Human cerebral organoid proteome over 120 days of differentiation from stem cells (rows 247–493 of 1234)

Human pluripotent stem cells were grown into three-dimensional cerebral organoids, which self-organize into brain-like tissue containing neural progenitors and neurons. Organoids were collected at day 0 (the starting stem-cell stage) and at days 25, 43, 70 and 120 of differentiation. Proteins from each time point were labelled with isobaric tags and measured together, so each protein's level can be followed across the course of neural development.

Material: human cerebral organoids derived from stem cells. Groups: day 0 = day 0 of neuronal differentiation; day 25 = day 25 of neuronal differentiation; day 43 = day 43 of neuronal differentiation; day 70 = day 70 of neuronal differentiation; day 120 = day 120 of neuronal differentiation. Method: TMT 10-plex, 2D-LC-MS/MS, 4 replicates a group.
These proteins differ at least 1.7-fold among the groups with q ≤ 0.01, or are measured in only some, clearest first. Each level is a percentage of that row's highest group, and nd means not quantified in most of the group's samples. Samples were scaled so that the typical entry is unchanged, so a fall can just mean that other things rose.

Gene	day 0	day 25	day 43	day 70	day 120
SCAMP5	34	42	54	89	100
DIP2C	31	40	53	81	100
TWF1	43	54	74	95	100
NGDN	100	66	48	38	38
BYSL	100	62	47	40	40
ALDH18A1	100	75	68	52	48
ADK	47	62	65	87	100
NEFL	37	52	63	75	100
SLC39A14	100	43	32	33	37
PEBP1	38	51	63	90	100
PNPT1	100	61	53	46	46
PGM3	41	48	58	77	100
CYCS	100	60	51	55	43
FTSJ3	100	61	48	37	35
DDX27	100	70	49	42	42
HSPE1	100	51	46	42	43
RTN1	41	47	55	99	100
NRAP	44	56	77	99	100
SSR4	100	66	46	39	41
YWHAZ	40	55	76	98	100
SARS1	51	61	82	100	99
ARL6IP5	41	90	83	100	100
TMEM97	74	100	70	55	45
GSN	44	42	39	77	100
DNAJC6	29	32	47	94	100
LMNB1	49	100	74	49	40
SYN1	34	30	41	81	100
PRIM1	100	68	62	43	43
ACTR1A	47	55	83	100	97
GGH	38	54	61	79	100
SYN2	45	38	51	72	100
GTPBP10	100	65	40	31	24
EARS2	100	49	44	44	46
NEGR1	36	40	57	88	100
DHFR	100	77	73	49	42
MOB4	100	49	45	41	41
SPCS3	75	100	68	55	47
TUBB4B	45	61	79	100	93
ISLR2	27	47	45	78	100
SDK2	38	100	76	54	49
RFK	37	53	62	84	100
MTFP1	100	62	48	38	37
HAT1	100	83	78	52	45
IGF2BP1	85	100	81	51	44
GNS	40	71	80	96	100
DCAF13	100	77	49	43	39
STMN2	26	63	54	100	78
MKI67	100	82	65	40	35
PES1	100	67	46	40	40
PUS1	100	47	38	36	34
ENOPH1	39	47	51	78	100
SEPTIN7	40	57	75	90	100
KIF5C	45	60	84	100	91
SQSTM1	100	33	33	34	40
TBRG4	100	68	55	44	41
CAMKV	57	39	51	88	100
LBR	49	100	57	40	30
FSD1L	39	52	81	96	100
SLC16A3	34	100	85	79	74
H3C1/H3-4	30	100	22	21	28
P3H1	91	100	68	48	42
HSPD1	100	57	48	44	45
PRKAR2A	46	59	71	91	100
DYNC1H1	50	59	75	95	100
SIAE	29	59	59	82	100
NOL6	100	63	48	43	44
TSC22D1	30	49	60	90	100
MSH2	100	85	71	54	49
RO60	49	62	80	91	100
FBN1	25	100	56	49	38
DCTN6	42	55	79	97	100
MAP1B	41	48	73	100	90
SLC25A13	100	95	66	54	51
CAMK2G	45	47	55	76	100
MRPL19	100	74	63	50	45
XPNPEP1	47	67	78	93	100
MTHFD1L	100	55	46	44	43
CAB39	48	61	82	100	87
MTHFD2	100	46	33	30	29
GSK3A	41	52	69	92	100
SSRP1	78	100	75	53	47
PON2	37	100	84	73	68
YME1L1	100	70	59	48	42
AMPH	37	50	66	89	100
CALM3/CALM2/CALM1	35	48	76	100	95
KLC1	49	63	85	100	93
ALDH1B1	100	65	56	49	46
HGS	50	56	75	97	100
COX7A2	100	62	49	41	37
PDIA6	100	86	75	57	51
PRSS23	35	94	97	91	100
PWP2	100	63	48	42	39
MEST	43	100	79	76	72
SF3B4	68	100	68	48	40
NAGK	36	47	56	87	100
SAFB	64	100	72	53	43
HNRNPF	100	62	55	45	45
GNG2	32	49	60	100	97
SCRN1	32	39	61	88	100
ABI2	50	67	77	96	100
NCKAP1	46	57	67	94	100
MIEF1	100	68	57	45	43
MAP6	37	55	76	100	91
ASAH1	38	54	55	70	100
RAB3A	45	47	64	97	100
IGSF3	42	49	67	100	98
RTN4	49	51	64	100	95
GINS4	100	84	85	47	39
G3BP1	100	61	60	46	45
NUP133	100	88	61	48	46
LGMN	100	57	47	29	27
CRTAP	100	84	62	53	49
TOP2A	100	83	57	41	40
PLIN2	100	58	23	23	26
HSPB1	39	41	45	67	100
TBL3	100	64	49	46	46
DYNLL2	41	68	75	100	88
ESYT1	100	83	55	42	39
UBA1	48	70	83	100	93
SYNJ2BP	100	73	61	44	43
PRMT1	100	66	61	50	45
GTPBP4	100	83	55	46	48
PYGB	45	49	59	79	100
CFL1	51	54	76	99	100
MEAK7	38	51	79	100	78
SMOC1	38	51	59	67	100
ABAT	39	68	80	94	100
PGAM1	47	47	57	81	100
TRIM25	100	51	42	46	58
PGM2L1	45	48	62	94	100
TBCB	49	58	79	97	100
CTNNA2	47	57	74	96	100
GPHN	47	57	71	94	100
ITFG1	47	61	79	100	92
CNN2	100	41	37	40	38
UTP20	100	64	44	39	41
PKD1	39	49	68	98	100
WDR3	100	61	48	37	39
PDE1B	35	59	68	96	100
COPS5	51	61	83	94	100
MRPS17	100	65	57	51	51
GNAO1	30	38	51	85	100
CARS1	52	49	67	88	100
ALPL	100	49	35	33	32
DDX47	100	77	55	48	49
SEPTIN2	47	67	84	81	100
RPL23	100	81	58	50	53
PFDN4	39	59	76	100	88
ARGLU1	75	100	82	54	39
WDR37	47	61	68	90	100
MRPS33	100	75	54	42	44
WDR47	41	44	62	99	100
CAMK1D	47	50	66	92	100
EPHX1	100	40	39	39	48
ARL8A	46	50	63	94	100
HM13	100	93	58	55	45
PPIB	100	57	63	53	54
TPBG	33	100	56	45	42
SGTA	54	63	77	94	100
PIK3C2A	100	60	40	39	38
ACYP1	36	54	74	100	100
WDR36	100	66	50	44	43
TIMM44	100	64	60	55	54
DMXL2	33	39	62	87	100
GSK3B	48	58	71	98	100
RCC2	100	70	72	52	46
NUP98	100	94	71	54	52
WDR12	100	60	49	39	39
MAPK1	40	50	59	78	100
SLC25A20	47	77	84	89	100
TRIM36	41	52	72	98	100
HNRNPA0	53	100	65	54	45
GSTM2	39	68	77	83	100
CRYZL1	43	59	78	100	91
MRPL10	100	73	60	52	49
NIFK	100	58	43	38	42
HSPA4L	44	55	76	90	100
MRPS23	100	64	57	48	46
ELAVL3	45	77	91	100	93
HNRNPM	100	88	74	55	51
TXLNG	100	56	60	46	43
KRT19	100	41	25	26	28
SEC11A	76	100	64	58	50
DCC	43	62	95	100	75
FGF13	39	62	83	100	92
SBF1	41	56	72	97	100
CYP51A1	100	68	70	50	44
UTP15	100	76	51	38	34
IDH2	52	87	100	87	80
TJP1	100	59	54	47	47
DAP3	100	69	64	57	53
GMDS	100	50	60	81	88
TPM1	100	56	41	39	38
TARS3	33	62	80	95	100
IDH1	57	45	75	99	100
AKR7A2	43	75	86	97	100
ARG2	100	47	35	38	38
ACOT7	59	52	67	96	100
EPM2AIP1	37	65	73	93	100
WNT3	36	67	72	85	100
RPS23	100	66	54	49	52
PNPLA8	43	72	67	90	100
UQCRB	100	70	62	53	56
PFDN2	50	67	92	100	92
RPL28	100	72	58	45	46
SARM1	50	68	89	100	100
EPS15L1	49	59	80	100	96
STAG2	80	100	73	56	50
ACACA	100	56	59	55	50
PCK2	100	62	46	46	50
NDUFAB1	100	61	61	54	50
MCM2	100	64	58	41	35
H2AX	29	100	49	40	46
SUV39H2	79	100	72	46	44
WDHD1	73	100	49	43	41
STAM	50	56	72	100	96
RFC4	100	92	80	58	53
PDIA3	100	83	70	57	53
PNN	100	99	74	56	52
MRPS31	100	74	62	52	50
ATOX1	34	50	64	100	95
POLR2L	100	82	73	55	52
DDX18	100	72	55	41	44
SRSF9	70	100	75	56	50
TENM2	41	58	73	96	100
NCALD	35	87	92	100	89
RAB9B	44	53	68	100	100
NCAPG	100	86	73	54	46
ERP29	100	59	50	50	53
KIF21B	47	55	73	100	85
TMEFF1	40	67	94	100	90
MIF	50	60	76	98	100
RALY	62	100	70	51	44
NUP93	100	89	69	55	53
COX7A2L	100	47	57	44	40
PITPNM1	40	57	74	95	100
AKR1C1/AKR1C3	46	51	78	100	89
MOXD1	43	67	63	89	100
JPT2	57	71	100	62	44
MSH6	100	80	71	59	53
ATPAF1	100	81	73	55	46
SAMHD1	100	49	44	48	45
STX7	39	48	67	100	100
LIMCH1	28	34	58	93	100
DYNLT1	37	45	73	89	100
CIRBP	46	100	86	91	77
MRPS7	100	71	60	52	51